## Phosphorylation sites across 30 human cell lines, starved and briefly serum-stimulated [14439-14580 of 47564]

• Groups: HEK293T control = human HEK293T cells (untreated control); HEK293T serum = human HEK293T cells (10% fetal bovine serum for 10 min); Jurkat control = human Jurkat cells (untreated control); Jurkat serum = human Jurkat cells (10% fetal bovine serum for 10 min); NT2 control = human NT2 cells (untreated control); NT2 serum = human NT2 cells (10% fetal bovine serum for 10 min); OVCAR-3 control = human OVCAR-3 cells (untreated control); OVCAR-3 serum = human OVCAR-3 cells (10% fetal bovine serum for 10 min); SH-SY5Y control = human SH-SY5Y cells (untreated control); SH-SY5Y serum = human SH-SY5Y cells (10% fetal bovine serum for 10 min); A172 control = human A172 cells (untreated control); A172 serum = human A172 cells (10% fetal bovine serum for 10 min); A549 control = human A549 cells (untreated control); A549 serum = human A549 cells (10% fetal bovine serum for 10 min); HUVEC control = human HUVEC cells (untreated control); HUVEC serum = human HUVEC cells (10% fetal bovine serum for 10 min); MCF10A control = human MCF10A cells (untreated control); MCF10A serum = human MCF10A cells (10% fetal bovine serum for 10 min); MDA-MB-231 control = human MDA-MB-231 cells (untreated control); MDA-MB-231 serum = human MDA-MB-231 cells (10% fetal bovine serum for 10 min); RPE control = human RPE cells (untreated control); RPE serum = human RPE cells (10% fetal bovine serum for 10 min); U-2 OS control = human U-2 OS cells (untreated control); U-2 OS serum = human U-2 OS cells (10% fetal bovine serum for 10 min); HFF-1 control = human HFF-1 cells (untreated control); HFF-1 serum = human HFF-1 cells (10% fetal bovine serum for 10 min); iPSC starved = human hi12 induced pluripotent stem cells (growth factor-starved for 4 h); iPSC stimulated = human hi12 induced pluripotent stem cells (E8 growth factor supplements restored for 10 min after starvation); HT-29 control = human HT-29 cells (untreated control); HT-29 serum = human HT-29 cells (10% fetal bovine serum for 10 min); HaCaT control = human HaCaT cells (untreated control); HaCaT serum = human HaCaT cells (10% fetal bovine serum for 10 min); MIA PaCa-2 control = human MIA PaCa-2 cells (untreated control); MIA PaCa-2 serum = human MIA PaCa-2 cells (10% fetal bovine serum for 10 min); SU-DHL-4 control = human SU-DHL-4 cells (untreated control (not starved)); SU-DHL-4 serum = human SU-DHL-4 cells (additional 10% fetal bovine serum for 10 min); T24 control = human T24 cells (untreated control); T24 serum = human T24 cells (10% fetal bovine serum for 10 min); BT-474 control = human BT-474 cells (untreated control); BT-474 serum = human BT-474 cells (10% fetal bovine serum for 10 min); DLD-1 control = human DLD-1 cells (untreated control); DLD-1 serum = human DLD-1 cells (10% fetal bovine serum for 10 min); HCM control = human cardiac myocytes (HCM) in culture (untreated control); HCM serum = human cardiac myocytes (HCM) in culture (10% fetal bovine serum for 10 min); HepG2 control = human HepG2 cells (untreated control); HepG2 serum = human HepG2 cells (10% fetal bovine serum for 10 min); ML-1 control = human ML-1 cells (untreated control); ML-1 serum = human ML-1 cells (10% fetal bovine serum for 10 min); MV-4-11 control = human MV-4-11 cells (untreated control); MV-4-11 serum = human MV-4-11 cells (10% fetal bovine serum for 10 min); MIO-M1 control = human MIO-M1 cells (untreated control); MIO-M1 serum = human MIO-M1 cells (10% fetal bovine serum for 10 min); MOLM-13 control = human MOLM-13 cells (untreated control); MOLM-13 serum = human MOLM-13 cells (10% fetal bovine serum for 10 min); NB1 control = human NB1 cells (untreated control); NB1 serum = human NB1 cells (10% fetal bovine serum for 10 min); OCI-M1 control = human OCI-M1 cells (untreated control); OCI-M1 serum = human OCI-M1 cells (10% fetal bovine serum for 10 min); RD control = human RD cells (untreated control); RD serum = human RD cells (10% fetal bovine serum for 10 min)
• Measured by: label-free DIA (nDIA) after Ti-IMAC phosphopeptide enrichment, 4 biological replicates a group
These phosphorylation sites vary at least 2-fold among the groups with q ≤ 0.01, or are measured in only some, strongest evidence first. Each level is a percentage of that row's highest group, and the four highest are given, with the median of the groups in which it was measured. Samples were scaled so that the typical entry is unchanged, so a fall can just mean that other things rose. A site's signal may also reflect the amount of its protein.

gene	residue	accession	description	levels
NEK9	S29	Q8TD19	Serine/threonine-protein kinase Nek9	MV-4-11 control (100), MV-4-11 serum (97), RPE serum (89), T24 serum (71), median of 58 (31)
CLINT1	S485	Q14677	Clathrin interactor 1	HT-29 control (100), HaCaT control (70), HCM control (69), HT-29 serum (60), median of 34 (16)
BAIAP2	S325	Q9UQB8	BAR/IMD domain-containing adapter protein 2	A172 control (100), A172 serum (87), MDA-MB-231 control (74), U-2 OS serum (74), median of 58 (26)
PHKA2	S729	P46019	Phosphorylase b kinase regulatory subunit alpha, liver isoform	SU-DHL-4 control (100), MIA PaCa-2 serum (98), SU-DHL-4 serum (75), MDA-MB-231 serum (59), median of 60 (10)
PELP1	T647	Q8IZL8	Proline-, glutamic acid- and leucine-rich protein 1	iPSC starved (100), iPSC stimulated (59), RD serum (29), RD control (26), median of 22 (6)
MPZL1	S219	O95297	Myelin protein zero-like protein 1	MCF10A control (100), HCM control (80), MDA-MB-231 control (79), HCM serum (72), median of 58 (33)
RRP8	S171	O43159	Ribosomal RNA-processing protein 8	A549 serum (100), A549 control (86), HaCaT control (81), DLD-1 control (71), median of 50 (25)
RANBP2	T19	P49792	E3 SUMO-protein ligase RanBP2	iPSC starved (100), iPSC stimulated (94), Jurkat serum (89), Jurkat control (89), median of 46 (36)
MTA2	S52	O94776	Metastasis-associated protein MTA2	MIO-M1 serum (100), A172 control (87), A172 serum (85), MIO-M1 control (84), median of 54 (10)
IRS1	S1005	P35568	Insulin receptor substrate 1	U-2 OS control (100), U-2 OS serum (98), BT-474 serum (95), MDA-MB-231 control (74), median of 38 (20)
PSMA5	S16	P28066	Proteasome subunit alpha type-5	ML-1 serum (100), OCI-M1 serum (96), ML-1 control (86), OCI-M1 control (85), median of 60 (31)
ADAM10	S740	O14672	Disintegrin and metalloproteinase domain-containing protein 10	ML-1 control (100), ML-1 serum (89), A549 control (62), MDA-MB-231 control (59), median of 40 (11)
SENP6	T416	Q9GZR1	Sentrin-specific protease 6	MOLM-13 serum (100), MOLM-13 control (82), iPSC stimulated (68), iPSC starved (66), median of 48 (12)
PKP2	S286	Q99959	Plakophilin-2	OVCAR-3 control (100), MCF10A serum (77), HepG2 serum (67), HepG2 control (58), median of 26 (9)
RNF19A	S599	Q9NV58	E3 ubiquitin-protein ligase RNF19A	A549 control (100), U-2 OS control (93), A172 serum (90), A549 serum (86), median of 52 (44)
CASKIN2	Y253	Q8WXE0	Caskin-2	A549 control (100), OVCAR-3 control (99), A549 serum (85), HUVEC control (74), median of 58 (24)
RIPK2	S357	O43353	Receptor-interacting serine/threonine-protein kinase 2	A549 control (100), A549 serum (97), OVCAR-3 serum (82), HCM control (81), median of 56 (26)
NCOR1	S1533	O75376	Nuclear receptor corepressor 1	SU-DHL-4 control (100), MIO-M1 control (100), HepG2 serum (97), SU-DHL-4 serum (94), median of 60 (40)
NUMA1	T1811	Q14980	Nuclear mitotic apparatus protein 1	OCI-M1 control (100), NB1 control (100), SH-SY5Y control (98), OCI-M1 serum (93), median of 54 (19)
TGM1	S95	P22735	Protein-glutamine gamma-glutamyltransferase K	MCF10A control (100), MCF10A serum (75), HaCaT control (19), HaCaT serum (19), median of 6 (19)
ZBTB5	S208	O15062	Zinc finger and BTB domain-containing protein 5	OVCAR-3 serum (100), MV-4-11 serum (92), MV-4-11 control (89), HaCaT serum (72), median of 32 (5)
NPAT	S1151	Q14207	Protein NPAT	HepG2 serum (100), MOLM-13 control (77), MOLM-13 serum (77), Jurkat control (72), median of 58 (21)
CZIB	S75	Q9NWV4	CXXC motif containing zinc binding protein	HCM serum (100), HCM control (98), HT-29 serum (83), HT-29 control (78), median of 40 (15)
EZH2	T367	Q15910	Histone-lysine N-methyltransferase EZH2	SH-SY5Y control (100), HEK293T control (77), SU-DHL-4 serum (71), HT-29 serum (69), median of 58 (27)
CSRNP1	T68	Q96S65	Cysteine/serine-rich nuclear protein 1	NT2 control (100), NT2 serum (79), OCI-M1 control (78), A172 serum (74), median of 50 (15)
CEP128	S167	Q6ZU80	Centrosomal protein of 128 kDa	SH-SY5Y serum (100), HUVEC serum (74), SH-SY5Y control (56), RD serum (52), median of 50 (13)
PIKFYVE	S1714	Q9Y2I7	1-phosphatidylinositol 3-phosphate 5-kinase	Jurkat serum (100), Jurkat control (96), MV-4-11 serum (90), MV-4-11 control (87), median of 60 (20)
IRF2BPL	S215	Q9H1B7	Probable E3 ubiquitin-protein ligase IRF2BPL	HFF-1 control (100), RPE serum (93), RPE control (88), HFF-1 serum (76), median of 60 (23)
CEP78	S644	Q5JTW2	Centrosomal protein of 78 kDa	NT2 serum (100), SH-SY5Y serum (92), NT2 control (86), HaCaT control (78), median of 58 (29)
ZNRF2	S145 and/or S151	Q8NHG8	E3 ubiquitin-protein ligase ZNRF2	RD control (100), BT-474 control (84), RD serum (76), BT-474 serum (68), median of 60 (22)
KIF1A	S1528 and/or S1532	Q12756	Kinesin-like protein KIF1A	iPSC starved (100), iPSC stimulated (100), BT-474 serum (89), BT-474 control (85), median of 24 (20)
CDCA8	S180	Q53HL2	Borealin	T24 control (100), BT-474 control (73), BT-474 serum (53), T24 serum (45), median of 38 (14)
AXIN1	S486	O15169	Axin-1	HT-29 control (100), HT-29 serum (94), HEK293T control (29), NT2 control (28), median of 60 (14)
PPL	S949	O60437	Periplakin	HaCaT serum (100), HaCaT control (60), OVCAR-3 control (37), OVCAR-3 serum (34), median of 14 (11)
AKAP11	S613	Q9UKA4	A-kinase anchor protein 11	MV-4-11 serum (100), MCF10A serum (81), SU-DHL-4 control (68), MCF10A control (49), median of 34 (16)
PWWP3A	S326	Q2TAK8	PWWP domain-containing DNA repair factor 3A	HFF-1 serum (100), MV-4-11 serum (90), MV-4-11 control (85), NB1 serum (84), median of 60 (30)
STMN3	S73	Q9NZ72	Stathmin-3	Jurkat control (100), Jurkat serum (85), NB1 control (82), NB1 serum (74), median of 28 (10)
EHBP1	S177	Q8NDI1	EH domain-binding protein 1	HepG2 control (100), MCF10A control (84), HepG2 serum (82), MCF10A serum (79), median of 30 (10)
PLCB3	S916	Q01970	1-phosphatidylinositol 4,5-bisphosphate phosphodiesterase beta-3	NB1 control (100), NB1 serum (96), iPSC starved (86), iPSC stimulated (70), median of 44 (24)
CUL4A	S40	Q13619	Cullin-4A	ML-1 control (100), HCM control (55), ML-1 serum (49), HepG2 control (43), median of 24 (7)
MAP1S	S729	Q66K74	Microtubule-associated protein 1S	RD control (100), iPSC stimulated (86), RD serum (85), DLD-1 control (78), median of 42 (14)
AAK1	S678	Q2M2I8	AP2-associated protein kinase 1	HaCaT serum (100), HaCaT control (89), HCM control (22), MIA PaCa-2 serum (20), median of 36 (4)
ZNF318	T1847	Q5VUA4	Zinc finger protein 318	SU-DHL-4 control (100), SU-DHL-4 serum (79), iPSC starved (78), HEK293T control (60), median of 32 (26)
RBM7	S136	Q9Y580	RNA-binding protein 7	U-2 OS serum (100), MCF10A serum (88), HCM serum (83), T24 serum (82), median of 60 (27)
PUF60	S112	Q9UHX1	Poly(U)-binding-splicing factor PUF60	U-2 OS serum (100), U-2 OS control (63), iPSC stimulated (55), iPSC starved (53), median of 58 (13)
MARK3	T536	P27448	MAP/microtubule affinity-regulating kinase 3	OVCAR-3 control (100), SH-SY5Y control (72), RPE control (72), BT-474 serum (68), median of 56 (17)
AASDHPPT	S258	Q9NRN7	L-aminoadipate-semialdehyde dehydrogenase-phosphopantetheinyl transferase	RD serum (100), SU-DHL-4 control (88), RD control (88), NT2 control (85), median of 50 (21)
DCP1A	T401	Q9NPI6	mRNA-decapping enzyme 1A	HepG2 serum (100), HepG2 control (85), NB1 control (82), ML-1 control (55), median of 60 (27)
IRS1	S413	P35568	Insulin receptor substrate 1	MDA-MB-231 serum (100), MCF10A serum (83), MCF10A control (73), ML-1 serum (45), median of 20 (24)
BCL9	S107	O00512	B-cell CLL/lymphoma 9 protein	NT2 serum (100), NT2 control (98), RD control (44), RD serum (29), median of 26 (7)
MDC1	T1444	Q14676	Mediator of DNA damage checkpoint protein 1	OCI-M1 serum (100), HepG2 control (96), HepG2 serum (96), OCI-M1 control (96), median of 36 (58)
ZNF592	S1264	Q92610	Zinc finger protein 592	U-2 OS serum (100), Jurkat control (90), Jurkat serum (87), U-2 OS control (82), median of 44 (27)
HIRA	S549	P54198	Protein HIRA	HT-29 control (100), HepG2 control (90), HepG2 serum (86), HT-29 serum (76), median of 60 (19)
EPHA2	S910	P29317	Ephrin type-A receptor 2	RPE serum (100), RPE control (80), HUVEC serum (55), HUVEC control (47), median of 32 (9)
KIF1C	S1092	O43896	Kinesin-like protein KIF1C	HaCaT serum (100), HaCaT control (76), MIA PaCa-2 serum (65), HCM serum (62), median of 56 (18)
RFX2	S28	P48378	DNA-binding protein RFX2	A172 control (100), NB1 serum (99), A172 serum (98), NB1 control (96), median of 50 (18)
EFS	S298	O43281	Embryonal Fyn-associated substrate	MIO-M1 serum (100), SH-SY5Y serum (70), HaCaT serum (57), BT-474 serum (54), median of 18 (41)
NUP205	S1167	Q92621	Nuclear pore complex protein Nup205	HepG2 control (100), HepG2 serum (99), NT2 control (47), NT2 serum (46), median of 36 (19)
PLEKHA4	T211	Q9H4M7	Pleckstrin homology domain-containing family A member 4	OVCAR-3 serum (100), OVCAR-3 control (66), RD serum (45), RD control (41), median of 32 (8)
SPEN	S1268	Q96T58	Msx2-interacting protein	DLD-1 serum (100), U-2 OS serum (90), MIA PaCa-2 control (85), MIA PaCa-2 serum (81), median of 60 (39)
NUP54	S289	Q7Z3B4	Nucleoporin p54	NB1 serum (100), NB1 control (92), MIA PaCa-2 serum (33), HepG2 serum (30), median of 38 (14)
RAVER1	S17	Q8IY67	Ribonucleoprotein PTB-binding 1	Jurkat serum (100), OCI-M1 control (97), OCI-M1 serum (95), BT-474 control (86), median of 56 (41)
DDX20	S86	Q9UHI6	Probable ATP-dependent RNA helicase DDX20	MOLM-13 serum (100), MOLM-13 control (99), SU-DHL-4 serum (52), HepG2 serum (47), median of 36 (7)
PALMD	S321	Q9NP74	Palmdelphin	HUVEC control (100), NB1 control (62), HUVEC serum (47), RD serum (44), median of 20 (15)
MCRIP2	S80	Q9BUT9	MAPK regulated corepressor interacting protein 2	HepG2 serum (100), MOLM-13 serum (66), HepG2 control (52), MOLM-13 control (52), median of 38 (15)
TNS3	S363	Q68CZ2	Tensin-3	HFF-1 control (100), A549 control (52), A549 serum (39), MIA PaCa-2 control (35), median of 10 (16)
PPP2R3A	S692	Q06190	Serine/threonine-protein phosphatase 2A regulatory subunit B'' subunit alpha	HFF-1 control (100), RPE serum (93), HFF-1 serum (90), RPE control (82), median of 42 (28)
CRTC2	S613	Q53ET0	CREB-regulated transcription coactivator 2	Jurkat control (100), Jurkat serum (66), SU-DHL-4 serum (60), SU-DHL-4 control (56), median of 58 (10)
TSC22D4	S62	Q9Y3Q8	TSC22 domain family protein 4	SU-DHL-4 control (100), SU-DHL-4 serum (84), HT-29 serum (61), HT-29 control (47), median of 60 (18)
PASK	S907	Q96RG2	PAS domain-containing serine/threonine-protein kinase	MV-4-11 serum (100), iPSC starved (72), iPSC stimulated (59), SU-DHL-4 control (56), median of 24 (13)
SLF2	S481	Q8IX21	SMC5-SMC6 complex localization factor protein 2	RD serum (100), RD control (100), HCM serum (55), HCM control (43), median of 26 (7)
PRR14L	S600	Q5THK1	Protein PRR14L	SH-SY5Y serum (100), SH-SY5Y control (74), NT2 serum (70), iPSC stimulated (48), median of 38 (10)
DCBLD1	T602	Q8N8Z6	Discoidin, CUB and LCCL domain-containing protein 1	HUVEC serum (100), DLD-1 control (71), HUVEC control (54), HFF-1 control (38), median of 24 (20)
PLEC	S2361	Q15149	Plectin	HCM serum (100), MCF10A serum (79), MCF10A control (77), HCM control (77), median of 24 (2)
PIPSL	S405	A2A3N6	Putative PIP5K1A and PSMD4-like protein	NB1 control (100), NB1 serum (74), SU-DHL-4 control (35), MIO-M1 control (34), median of 56 (14)
ARAF	S186	P10398	Serine/threonine-protein kinase A-Raf	HT-29 control (100), HT-29 serum (96), MDA-MB-231 control (90), MIA PaCa-2 control (87), median of 60 (28)
PTPN13	S240	Q12923	Tyrosine-protein phosphatase non-receptor type 13	HFF-1 control (100), HFF-1 serum (75), MCF10A control (53), ML-1 control (50), median of 48 (14)
CENPF	S3083	P49454	Centromere protein F	SH-SY5Y control (100), SH-SY5Y serum (93), OVCAR-3 control (69), HaCaT control (61), median of 34 (27)
RUSC2	S559	Q8N2Y8	AP-4 complex accessory subunit RUSC2	MDA-MB-231 control (100), A549 control (94), SH-SY5Y control (90), SH-SY5Y serum (85), median of 52 (22)
SPEG	S320	Q15772	Striated muscle preferentially expressed protein kinase	A172 control (100), HFF-1 control (77), A172 serum (74), HCM control (32), median of 32 (7)
ANKRD17	S1639	O75179	Ankyrin repeat domain-containing protein 17	OVCAR-3 control (100), OCI-M1 serum (89), OCI-M1 control (85), OVCAR-3 serum (84), median of 58 (44)
PBRM1	S14	Q86U86	Protein polybromo-1	Jurkat serum (100), SU-DHL-4 serum (96), MV-4-11 serum (95), SH-SY5Y serum (67), median of 30 (26)
GPHN	S319	Q9NQX3	Gephyrin	NB1 control (100), NB1 serum (87), HepG2 serum (56), HepG2 control (52), median of 40 (10)
SNTA1	S101	Q13424	Alpha-1-syntrophin	MIA PaCa-2 serum (100), HaCaT serum (58), T24 serum (18), SU-DHL-4 control (11), median of 22 (1)
ANKS3	S416	Q6ZW76	Ankyrin repeat and SAM domain-containing protein 3	A549 control (100), A549 serum (96), T24 control (79), T24 serum (65), median of 22 (16)
RASAL1	S218	O95294	RasGAP-activating-like protein 1	ML-1 control (100), OVCAR-3 control (68), ML-1 serum (67), Jurkat serum (64), median of 12 (36)
PARD6B	T108	Q9BYG5	Partitioning defective 6 homolog beta	NT2 serum (100), T24 serum (74), iPSC starved (69), NT2 control (52), median of 26 (21)
CEP170	S881	Q5SW79	Centrosomal protein of 170 kDa	HCM serum (100), HUVEC serum (87), MIA PaCa-2 control (87), HCM control (85), median of 60 (22)
SHROOM3	S540	Q8TF72	Protein Shroom3	DLD-1 serum (100), RPE serum (40), BT-474 serum (27), OVCAR-3 serum (27), median of 28 (2)
RANBP3	S333	Q9H6Z4	Ran-binding protein 3	Jurkat control (100), Jurkat serum (93), A172 control (83), RD control (75), median of 60 (27)
TNRC18	S1038	O15417	Trinucleotide repeat-containing gene 18 protein	HaCaT control (100), HT-29 serum (97), A549 control (92), HEK293T control (84), median of 36 (51)
TMEM131L	S1122	A2VDJ0	Transmembrane protein 131-like	Jurkat serum (100), Jurkat control (93), OCI-M1 serum (61), OCI-M1 control (55), median of 38 (7)
PWWP2B	S447	Q6NUJ5	PWWP domain-containing protein 2B	MV-4-11 serum (100), MCF10A control (92), OVCAR-3 serum (91), MV-4-11 control (90), median of 54 (32)
SCAF11	S608	Q99590	Protein SCAF11	MOLM-13 control (100), MOLM-13 serum (91), OCI-M1 serum (78), OCI-M1 control (71), median of 60 (37)
BAG2	S73	O95816	BAG family molecular chaperone regulator 2	HUVEC control (100), HFF-1 control (94), HUVEC serum (87), HCM control (82), median of 56 (21)
CTU1	S200	Q7Z7A3	Cytoplasmic tRNA 2-thiolation protein 1	OCI-M1 serum (100), OCI-M1 control (100), T24 control (80), MV-4-11 serum (74), median of 58 (51)
LTBR	S277	P36941	Tumor necrosis factor receptor superfamily member 3	MCF10A serum (100), HT-29 control (81), HT-29 serum (79), ML-1 serum (68), median of 24 (13)
PLEKHA5	S557	Q9HAU0	Pleckstrin homology domain-containing family A member 5	NT2 control (100), NT2 serum (58), iPSC starved (46), iPSC stimulated (32), median of 22 (15)
MAP1A	S526	P78559	Microtubule-associated protein 1A	HFF-1 control (100), A172 control (98), A172 serum (92), U-2 OS control (74), median of 22 (37)
KHNYN	Y456	O15037	Protein KHNYN	MV-4-11 serum (100), MV-4-11 control (86), MOLM-13 serum (23), MOLM-13 control (22), median of 16 (1)
ATP5F1A	S76	P25705	ATP synthase F(1) complex subunit alpha, mitochondrial	A549 serum (100), A549 control (98), MCF10A control (90), HEK293T control (72), median of 58 (20)
INCENP	S119	Q9NQS7	Inner centromere protein	T24 control (100), HaCaT serum (69), BT-474 serum (68), iPSC stimulated (66), median of 58 (33)
SHANK3	T988	Q9BYB0	SH3 and multiple ankyrin repeat domains protein 3	HUVEC control (100), HUVEC serum (91), HepG2 control (<1), HepG2 serum (<1), median of 8 (<1)
BCLAF3	S15 and/or S17	A2AJT9	BCLAF1 and THRAP3 family member 3	HT-29 serum (100), HT-29 control (98), T24 control (59), T24 serum (58), median of 60 (16)
TAF3	T501	Q5VWG9	Transcription initiation factor TFIID subunit 3	Jurkat control (100), SH-SY5Y control (99), HT-29 control (82), Jurkat serum (68), median of 34 (39)
BSDC1	S313	Q9NW68	BSD domain-containing protein 1	A172 serum (100), RPE serum (89), RPE control (86), HFF-1 control (78), median of 56 (24)
SASH1	S285	O94885	SAM and SH3 domain-containing protein 1	HFF-1 serum (100), HCM control (75), HCM serum (62), MOLM-13 serum (45), median of 32 (10)
MTSS2	S580	Q765P7	Protein MTSS 2	ML-1 serum (100), MIO-M1 serum (74), HFF-1 serum (66), MCF10A serum (30), median of 18 (7)
AFF4	T109	Q9UHB7	AF4/FMR2 family member 4	SH-SY5Y control (100), HaCaT control (86), HaCaT serum (84), HFF-1 control (74), median of 54 (29)
ERCC6L	S1188	Q2NKX8	DNA excision repair protein ERCC-6-like	A172 control (100), A172 serum (96), MIA PaCa-2 serum (96), iPSC starved (90), median of 60 (21)
RPAP1	T1116	Q9BWH6	RNA polymerase II-associated protein 1	NB1 control (100), NB1 serum (91), U-2 OS serum (30), SU-DHL-4 control (28), median of 14 (17)
WDR20	S448	Q8TBZ3	WD repeat-containing protein 20	SH-SY5Y control (100), DLD-1 control (89), RD control (63), DLD-1 serum (46), median of 16 (37)
SAFB	S11	Q15424	Scaffold attachment factor B1	MV-4-11 serum (100), MV-4-11 control (94), Jurkat control (86), HaCaT serum (50), median of 14 (11)
AMIGO2	S443	Q86SJ2	Amphoterin-induced protein 2	ML-1 serum (100), A549 control (50), RPE serum (49), ML-1 control (45), median of 20 (6)
SIX4	S308	Q9UIU6	Homeobox protein SIX4	RPE serum (100), RPE control (73), OVCAR-3 serum (47), RD serum (46), median of 28 (18)
ZZEF1	S1276	O43149	Zinc finger ZZ-type and EF-hand domain-containing protein 1	SU-DHL-4 serum (100), SU-DHL-4 control (97), HUVEC control (24), HUVEC serum (24), median of 20 (4)
INO80B	S127	Q9C086	INO80 complex subunit B	U-2 OS serum (100), U-2 OS control (74), A172 serum (71), MDA-MB-231 serum (70), median of 40 (17)
SH2B1	S96	Q9NRF2	SH2B adapter protein 1	MIA PaCa-2 serum (100), ML-1 serum (99), HT-29 serum (71), MCF10A serum (68), median of 58 (16)
GRB7	S42	Q14451	Growth factor receptor-bound protein 7	BT-474 control (100), BT-474 serum (93), HT-29 serum (16), HT-29 control (16), median of 16 (3)
NDRG3	S341	Q9UGV2	Protein NDRG3	NB1 control (100), HaCaT control (98), NB1 serum (90), HaCaT serum (72), median of 54 (19)
RYBP	S201	Q8N488	RING1 and YY1-binding protein	NT2 control (100), NT2 serum (97), Jurkat serum (89), Jurkat control (77), median of 34 (21)
ACIN1	S132	Q9UKV3	Apoptotic chromatin condensation inducer in the nucleus	SH-SY5Y serum (100), A549 serum (83), A549 control (74), MCF10A serum (73), median of 60 (13)
ATP8A2	S23	Q9NTI2	Phospholipid-transporting ATPase IB	HFF-1 serum (100), MIO-M1 serum (39), HFF-1 control (22), HUVEC serum (21), median of 12 (9)
ULK1	S736	O75385	Serine/threonine-protein kinase ULK1	HFF-1 control (100), ML-1 control (66), RPE control (55), HCM control (37), median of 30 (11)
DBNL	S24	Q9UJU6	Drebrin-like protein	MOLM-13 control (100), MOLM-13 serum (93), MV-4-11 serum (90), MV-4-11 control (89), median of 28 (28)
ARHGAP35	Y1105	Q9NRY4	Rho GTPase-activating protein 35	HUVEC serum (100), RPE serum (96), SU-DHL-4 serum (91), U-2 OS serum (89), median of 60 (23)
SPTAN1	S1615	Q13813	Spectrin alpha chain, non-erythrocytic 1	HCM serum (100), HCM control (70), MIO-M1 serum (63), HepG2 serum (61), median of 48 (16)
EXOC1	T568	Q9NV70	Exocyst complex component 1	HCM serum (100), ML-1 serum (67), OVCAR-3 serum (64), MIO-M1 serum (60), median of 48 (19)
PHF14	S290	O94880	PHD finger protein 14	Jurkat serum (100), Jurkat control (93), T24 control (68), OVCAR-3 serum (65), median of 54 (20)
PTPN13	S1509	Q12923	Tyrosine-protein phosphatase non-receptor type 13	ML-1 control (100), ML-1 serum (93), NT2 serum (84), NT2 control (67), median of 26 (11)
FAM53B	S118	Q14153	Protein FAM53B	OCI-M1 serum (100), OCI-M1 control (93), MV-4-11 control (77), MV-4-11 serum (76), median of 58 (14)
RAB11FIP5	S538	Q9BXF6	Rab11 family-interacting protein 5	HUVEC control (100), HCM control (99), HFF-1 control (95), HCM serum (93), median of 52 (20)
PRR11	S307	Q96HE9	Proline-rich protein 11	BT-474 serum (100), BT-474 control (95), U-2 OS control (41), MIO-M1 control (40), median of 58 (18)
TMEM63B	S115	Q5T3F8	Mechanosensitive cation channel TMEM63B	MCF10A control (100), A172 control (71), MCF10A serum (53), A172 serum (49), median of 22 (18)
KCNQ5	S831	Q9NR82	Potassium voltage-gated channel subfamily KQT member 5	HFF-1 serum (100), HFF-1 control (58), MIO-M1 serum (39), MIO-M1 control (33), median of 36 (12)
MAP4K2	S394	Q12851	Mitogen-activated protein kinase kinase kinase kinase 2	U-2 OS serum (100), A172 serum (81), HUVEC serum (63), A172 control (62), median of 48 (12)
DMXL1	S1896	Q9Y485	DmX-like protein 1	HCM serum (100), MCF10A serum (85), MIO-M1 serum (71), ML-1 serum (47), median of 60 (13)
STK11IP	S773	Q8N1F8	Serine/threonine-protein kinase 11-interacting protein	DLD-1 control (100), DLD-1 serum (95), MCF10A control (43), RD serum (41), median of 40 (10)
SUGP2	S745	Q8IX01	SURP and G-patch domain-containing protein 2	SU-DHL-4 control (100), SU-DHL-4 serum (88), NB1 serum (30), HepG2 serum (30), median of 40 (8)
SIK2	S379	Q9H0K1	Serine/threonine-protein kinase SIK2	HFF-1 control (100), HCM control (82), HFF-1 serum (69), HCM serum (65), median of 58 (22)
HIRIP3	S27	Q9BW71	HIRA-interacting protein 3	OCI-M1 control (100), OCI-M1 serum (66), T24 control (53), DLD-1 serum (27), median of 28 (4)
RGPD4	S797	Q7Z3J3	RanBP2-like and GRIP domain-containing protein 4	NT2 control (100), HEK293T control (97), iPSC starved (86), HEK293T serum (80), median of 60 (38)